Protein levels across forebrain, cerebellar and spinal cord regions of the mid-gestation human fetus [1-164 of 328]

Small cores were punched from formalin-fixed, paraffin-embedded autopsy brains at 14–16 gestational weeks, the peak of fetal neurogenesis, after the regions were identified on stained sections. The regions are the dorsal subventricular zone and the medial and lateral ganglionic eminences, which are germinal zones full of neural precursors; the cortex, subplate and striatum, where neurons settle; and the cerebellar cortex, cerebellar white matter and spinal cord. The ganglionic eminences give rise to cortical interneurons and striatal neurons.

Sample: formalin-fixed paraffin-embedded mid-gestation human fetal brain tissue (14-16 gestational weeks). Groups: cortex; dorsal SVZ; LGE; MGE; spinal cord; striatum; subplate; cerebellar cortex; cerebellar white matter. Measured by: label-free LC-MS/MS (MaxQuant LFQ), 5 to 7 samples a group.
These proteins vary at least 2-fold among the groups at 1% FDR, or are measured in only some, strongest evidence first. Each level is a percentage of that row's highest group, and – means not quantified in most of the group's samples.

gene_name	accession	name	cortex	dorsal SVZ	LGE	MGE	spinal cord	striatum	subplate	cerebellar cortex	cerebellar white matter
CNTN1	Q12860	Contactin-1	16	4	–	2	100	27	50	34	39
GFAP	P14136	Glial fibrillary acidic protein	<1	2	<1	2	100	<1	<1	2	17
NEFL	P07196	Neurofilament light polypeptide	2	3	2	–	100	12	10	7	25
ALDOC	P09972	Fructose-bisphosphate aldolase C	3	10	5	5	100	6	19	10	23
H1-10	Q92522	Histone H1.10	42	48	100	90	6	30	9	18	12
FLNC	Q14315	Filamin-C	4	–	15	10	100	5	9	33	38
HK1	P19367	Hexokinase-1	41	8	8	12	100	36	42	26	32
COL6A3	P12111	Collagen alpha-3(VI) chain	1	<1	<1	<1	100	<1	<1	25	6
PHGDH	O43175	D-3-phosphoglycerate dehydrogenase	6	62	76	100	21	16	9	15	35
GSN	P06396	Gelsolin	6	7	4	–	26	–	–	49	100
ATP1A3	P13637	Sodium/potassium-transporting ATPase subunit alpha-3	26	14	8	8	100	26	54	29	42
PCSK1N	Q9UHG2	ProSAAS	8	5	–	–	100	19	54	13	25
HSPB1	P04792	Heat shock protein beta-1	21	100	73	85	35	10	9	41	37
H1-4	P10412	Histone H1.4	32	38	94	100	7	32	8	21	15
KCTD12	Q96CX2	BTB/POZ domain-containing protein KCTD12	100	13	8	11	34	9	28	62	71
H1-5	P16401	Histone H1.5	32	41	75	100	8	30	13	17	19
NES	P48681	Nestin	4	52	72	100	9	13	18	50	97
H2AC14/H2AC12/H2AC11/…	Q99878	Histone H2A type 1-J	37	36	100	61	4	40	14	17	9
FLNA	P21333	Filamin-A	18	97	100	72	27	11	5	29	43
TMPO	P42167	Lamina-associated polypeptide 2, isoforms beta/gamma	37	71	88	100	11	31	23	40	28
MAPT	P10636	Microtubule-associated protein tau	31	14	9	13	80	57	100	32	39
H1-3	P16402	Histone H1.3	28	35	100	65	5	25	14	19	20
H4C1	P62805	Histone H4	60	48	93	100	11	44	26	27	30
STXBP1	P61764	Syntaxin-binding protein 1	27	33	7	7	100	39	73	39	54
TNC	P24821	Tenascin	7	3	8	10	100	14	20	30	28
CRABP1	P29762	Cellular retinoic acid-binding protein 1	13	–	15	8	100	71	45	21	37
PLEC	Q15149	Plectin	5	7	7	10	100	6	6	14	47
TNR	Q92752	Tenascin-R	11	–	–	–	100	3	19	–	6
TPM1	P09493	Tropomyosin alpha-1 chain	29	21	13	14	100	35	51	28	49
INA	Q16352	Alpha-internexin	18	19	15	9	58	40	92	55	100
H2AC4/H2AC25	P04908	Histone H2A type 1-B/E	54	48	90	100	11	50	17	32	26
ENO2	P09104	Gamma-enolase	37	29	22	19	100	71	78	47	53
NSF	P46459	Vesicle-fusing ATPase	20	15	10	10	100	26	58	25	31
GLUD1/GLUD2	P00367	Glutamate dehydrogenase 1, mitochondrial	7	17	13	24	100	11	9	15	29
GOT1	P17174	Aspartate aminotransferase, cytoplasmic	19	18	24	30	100	54	62	34	59
DNM1	Q05193	Dynamin-1	38	30	12	14	100	46	76	44	46
ATP6V1B2	P21281	V-type proton ATPase subunit B, brain isoform	58	39	32	23	100	60	84	47	69
GNAQ	P50148	Guanine nucleotide-binding protein G(q) subunit alpha	50	19	13	17	76	33	63	100	65
LRP1	Q07954	Prolow-density lipoprotein receptor-related protein 1	69	17	32	32	100	50	46	70	61
H3-3A	P84243	Histone H3.3	59	53	100	94	13	51	29	42	38
BCAN	Q96GW7	Brevican core protein	6	6	6	17	100	16	21	–	11
SARNP	P82979	SAP domain-containing ribonucleoprotein	35	52	93	100	15	28	13	29	24
PRPH	P41219	Peripherin	–	–	–	–	100	–	–	5	8
NEFM	P07197	Neurofilament medium polypeptide	8	8	–	–	100	5	11	10	17
NCAM1	P13591	Neural cell adhesion molecule 1	43	28	17	20	94	76	100	43	72
PAICS	P22234	Bifunctional phosphoribosylaminoimidazole carboxylase/phosphoribosylaminoimidazole succinocarboxamide synthetase	21	70	85	100	23	29	26	27	28
CLIC1	O00299	Chloride intracellular channel protein 1	19	50	69	100	27	22	14	41	32
GAP43	P17677	Neuromodulin	8	21	5	10	53	37	100	27	29
L1CAM	P32004	Neural cell adhesion molecule L1	8	29	–	–	100	35	67	31	67
SPTAN1	Q13813	Spectrin alpha chain, non-erythrocytic 1	42	32	14	22	100	41	66	44	56
DDAH2	O95865	Putative hydrolase DDAH2	43	100	74	50	17	42	31	35	40
CKB	P12277	Creatine kinase B-type	29	82	95	100	20	30	26	25	23
EZR	P15311	Ezrin	19	100	63	49	18	20	11	13	28
COL6A1	P12109	Collagen alpha-1(VI) chain	13	7	8	9	100	8	3	21	4
SH3BGRL	O75368	Adapter SH3BGRL	27	44	63	100	29	37	34	23	33
SNAP25	P60880	Synaptosomal-associated protein 25	18	24	–	–	100	19	54	14	24
ANXA6	P08133	Annexin A6	23	51	31	33	100	18	13	57	51
DCX	O43602	Neuronal migration protein doublecortin	100	47	68	38	23	90	90	53	50
VIM	P08670	Vimentin	32	100	50	51	83	17	19	61	60
CRYM	Q14894	Ketimine reductase mu-crystallin	100	58	17	7	–	21	21	14	–
PARP1	P09874	Poly [ADP-ribose] polymerase 1	41	44	93	100	26	57	21	49	40
ATP1A1	P05023	Sodium/potassium-transporting ATPase subunit alpha-1	33	29	17	13	100	23	50	26	47
ANXA5	P08758	Annexin A5	21	81	94	100	89	28	22	51	71
H2AZ2/H2AZ1	Q71UI9	Histone H2A.V	60	54	100	91	14	49	15	42	24
H2BC4/H2BC14/H2BC15/…	P62807	Histone H2B type 1-C/E/F/G/I	58	65	99	100	21	41	18	31	22
MCM3	P25205	DNA replication licensing factor MCM3	–	71	55	100	–	18	–	31	–
FABP7	O15540	Fatty acid-binding protein, brain	35	100	34	14	26	21	26	15	19
H1-2	P16403	Histone H1.2	22	28	61	100	6	32	5	11	13
ACO2	Q99798	Aconitate hydratase, mitochondrial	42	20	–	20	100	29	30	61	51
DDAH1	O94760	N(G),N(G)-dimethylarginine dimethylaminohydrolase 1	21	68	77	91	100	38	62	74	84
PDXP	Q96GD0	Chronophin	74	41	33	25	62	68	100	62	85
STX1B	P61266	Syntaxin-1B	16	19	–	10	100	21	45	14	31
VGF	O15240	Neurosecretory protein VGF	11	14	–	–	100	11	28	22	17
DPYSL5	Q9BPU6	Dihydropyrimidinase-related protein 5	49	39	21	20	84	52	100	44	55
SNAP91	O60641	Clathrin coat assembly protein AP180	43	24	16	–	82	51	100	36	29
CKMT1A	P12532	Creatine kinase U-type, mitochondrial	–	–	–	–	100	10	–	–	9
FABP5	Q01469	Fatty acid-binding protein 5	29	100	53	55	24	30	30	18	26
NEDD4L	Q96PU5	E3 ubiquitin-protein ligase NEDD4-like	39	59	100	81	36	73	54	20	25
ALDOA	P04075	Fructose-bisphosphate aldolase A	18	37	24	22	100	25	47	25	42
TUBB4A	P04350	Tubulin beta-4A chain	63	22	–	–	100	25	74	33	39
FN1	P02751	Fibronectin	33	43	16	8	72	18	11	100	69
YWHAG	P61981	14-3-3 protein gamma	55	56	39	32	87	78	100	69	79
NHERF1	O14745	Na(+)/H(+) exchange regulatory cofactor NHE-RF1	19	79	82	59	62	26	–	42	100
SYN1	P17600	Synapsin-1	–	–	–	–	100	10	13	9	10
VCAN	P13611	Versican core protein	33	38	32	24	38	100	56	18	25
SLC3A2	P08195	Amino acid transporter heavy chain SLC3A2	34	25	27	20	100	28	42	59	49
NCAN	O14594	Neurocan core protein	33	28	26	17	100	43	41	18	23
DDX39B/DDX39A	Q13838	Spliceosome RNA helicase DDX39B	90	59	100	95	29	73	41	68	58
PTBP1	P26599	Polypyrimidine tract-binding protein 1	25	63	59	100	21	25	16	29	48
RAB6B	Q9NRW1	Ras-related protein Rab-6B	24	53	27	25	100	52	84	30	58
HMGB2	P26583	High mobility group protein B2	26	54	92	100	13	38	12	29	27
RAB3A	P20336	Ras-related protein Rab-3A	39	40	16	18	100	47	82	46	82
ATP6V1D	Q9Y5K8	V-type proton ATPase subunit D	47	38	25	19	100	28	93	31	28
STMN1	P16949	Stathmin	61	91	97	91	28	100	99	76	58
EEF1D	P29692	Elongation factor 1-delta	33	79	66	100	40	42	32	44	56
VAT1	Q99536	Synaptic vesicle membrane protein VAT-1 homolog	25	60	35	29	100	35	84	49	75
PRKAR2B	P31323	cAMP-dependent protein kinase type II-beta regulatory subunit	59	29	22	20	94	59	100	69	69
CASK	O14936	Peripheral plasma membrane protein CASK	33	49	22	–	76	51	100	45	53
APEX1	P27695	DNA repair nuclease/redox regulator APEX1	100	63	75	76	24	47	32	43	41
RPL7A	P62424	Large ribosomal subunit protein eL8	65	60	86	100	33	55	18	34	38
SEPTIN2	Q15019	Septin-2	28	90	92	100	62	40	31	73	80
ATP6V1A	P38606	V-type proton ATPase catalytic subunit A	21	20	16	13	100	23	51	27	49
YWHAH	Q04917	14-3-3 protein eta	46	48	35	35	100	56	95	65	75
SRP14	P37108	Signal recognition particle 14 kDa protein	81	59	100	93	26	59	41	53	47
ELAVL1	Q15717	ELAV-like protein 1	67	56	73	100	26	65	45	47	47
ANK2	Q01484	Ankyrin-2	17	42	20	21	100	51	94	20	31
MAP6	Q96JE9	Microtubule-associated protein 6	17	13	–	–	100	23	56	22	21
NFASC	O94856	Neurofascin	46	47	–	–	87	33	100	30	95
EPB41L1	Q9H4G0	Band 4.1-like protein 1	22	–	–	–	100	45	62	38	74
UCHL1	P09936	Ubiquitin carboxyl-terminal hydrolase isozyme L1	48	32	13	13	87	45	65	100	68
PCP4	P48539	Calmodulin regulator protein PCP4	6	–	–	–	25	–	–	100	36
CACNA2D1	P54289	Voltage-dependent calcium channel subunit alpha-2/delta-1	26	22	–	–	100	15	49	36	48
PTPRZ1	P23471	Receptor-type tyrosine-protein phosphatase zeta	38	29	31	25	100	35	95	17	33
TAGLN2	P37802	Transgelin-2	21	100	29	34	32	16	–	–	26
SCRN1	Q12765	Secernin-1	26	100	33	25	24	29	44	19	27
MAP1A	P78559	Microtubule-associated protein 1A	21	–	–	–	100	18	20	28	16
TALDO1	P37837	Transaldolase	61	57	100	99	40	65	32	55	43
SRSF1	Q07955	Serine/arginine-rich splicing factor 1	100	41	55	53	20	47	34	44	35
RPS10/RPS10P5	P46783	Small ribosomal subunit protein eS10	84	68	91	100	52	47	38	62	48
ANXA2/ANXA2P2	P07355	Annexin A2	51	59	55	58	100	10	11	87	50
PKM	P14618	Pyruvate kinase PKM	36	81	74	79	100	53	60	79	92
RBBP4	Q09028	Histone-binding protein RBBP4	89	–	100	92	25	72	46	58	69
NOVA2	Q9UNW9	RNA-binding protein Nova-2	100	30	48	62	79	93	73	57	83
ATP5F1A	P25705	ATP synthase F(1) complex subunit alpha, mitochondrial	44	38	35	41	100	33	37	73	59
H1-0	P07305	Histone H1.0	88	34	100	46	9	43	21	40	34
LDHB	P07195	L-lactate dehydrogenase B chain	46	73	100	96	85	64	57	33	52
GNB1	P62873	Guanine nucleotide-binding protein G(I)/G(S)/G(T) subunit beta-1	62	49	48	31	100	59	94	58	80
CARHSP1	Q9Y2V2	Calcium-regulated heat-stable protein 1	45	100	53	43	24	34	25	48	28
H2BC21/H2BC11	Q16778	Histone H2B type 2-E	81	43	100	95	16	44	20	27	18
COL1A2	P08123	Collagen alpha-2(I) chain	8	–	–	–	100	–	–	55	–
HNRNPK	P61978	Heterogeneous nuclear ribonucleoprotein K	100	58	76	77	29	83	41	56	47
TUBB3	Q13509	Tubulin beta-3 chain	61	56	37	25	62	83	100	51	64
SLC1A3	P43003	Excitatory amino acid transporter 1	–	–	17	–	100	–	27	–	59
MSN	P26038	Moesin	20	74	100	63	40	48	27	34	65
RALY	Q9UKM9	RNA-binding protein Raly	100	53	73	88	26	54	37	68	52
LGALS3BP	Q08380	Galectin-3-binding protein	–	35	41	57	47	27	18	55	100
FGA	P02671	Fibrinogen alpha chain	13	46	43	19	100	14	14	62	28
RPL11	P62913	Large ribosomal subunit protein uL5	80	49	65	100	33	49	35	32	44
EPB41L3	Q9Y2J2	Band 4.1-like protein 3	24	90	33	21	100	26	39	26	21
SSRP1	Q08945	FACT complex subunit SSRP1	93	76	95	100	–	70	41	62	63
PABPN1/BCL2L2	Q86U42	Polyadenylate-binding protein 2	48	66	85	100	30	50	31	59	45
PPP3CA	Q08209	Protein phosphatase 3 catalytic subunit alpha	60	29	28	33	100	76	80	51	39
LSAMP	Q13449	Limbic system-associated membrane protein	38	–	29	29	83	92	100	–	29
ATP2B2	Q01814	Plasma membrane calcium-transporting ATPase 2	26	–	–	–	100	27	34	25	34
NDUFA13	Q9P0J0	NADH dehydrogenase [ubiquinone] 1 alpha subcomplex subunit 13	43	20	17	–	100	28	–	–	33
TTR	P02766	Transthyretin	28	100	26	23	15	15	18	32	24
AK1	P00568	Adenylate kinase isoenzyme 1	63	45	32	31	88	54	81	72	100
PRDX6	P30041	Peroxiredoxin-6	31	85	94	100	40	36	40	64	57
PGM2L1	Q6PCE3	Glucose 1,6-bisphosphate synthase	35	–	24	22	58	77	100	29	56
ATP6V0A1	Q93050	V-type proton ATPase 116 kDa subunit a 1	21	26	–	–	100	39	35	32	44
RAP1B/RAP1A/RAP1BL	P61224	Ras-related protein Rap-1b	39	53	30	40	100	47	77	57	76
TMSB4X	P62328	Thymosin beta-4	57	69	100	76	21	58	57	29	17
PRDX3	P30048	Thioredoxin-dependent peroxide reductase, mitochondrial	76	–	28	21	100	32	53	–	–
TUBB4B	P68371	Tubulin beta-4B chain	78	61	44	30	83	64	100	55	84
FUBP1	Q96AE4	Far upstream element-binding protein 1	100	56	81	77	25	91	64	49	58
CRMP1	Q14194	Dihydropyrimidinase-related protein 1	46	42	40	31	69	54	100	56	67
DPYSL2	Q16555	Dihydropyrimidinase-related protein 2	53	72	46	32	100	52	97	60	57
CORO1C	Q9ULV4	Coronin-1C	47	51	100	78	32	58	52	38	50
TUBA1A/TUBA3D/TUBA3C/…	Q71U36	Tubulin alpha-1A chain	76	69	48	28	76	74	100	64	65
GLUL	P15104	Glutamine synthetase	–	–	–	–	100	–	23	–	25
ADD1	P35611	Alpha-adducin	46	51	28	26	100	39	81	63	68
CLU	P10909	Clusterin	64	100	49	40	71	28	43	75	75
HNRNPA2B1	P22626	Heterogeneous nuclear ribonucleoproteins A2/B1	100	57	63	62	32	72	43	56	44
TUBB2B	Q9BVA1	Tubulin beta-2B chain	75	62	46	28	81	54	100	62	85

The spinal cord has the highest levels of glial fibrillary acidic protein, neurofilament light chain, contactin-1 and tenascin-R, which fits its earlier maturation, with astrocytes and myelinating fibre tracts already present at this stage. Collagens also peak there, which may partly reflect meninges included in the cores. The ganglionic eminences carry the highest levels of linker and core histones, nestin and PHGDH, as expected for tissue packed with dividing progenitor cells.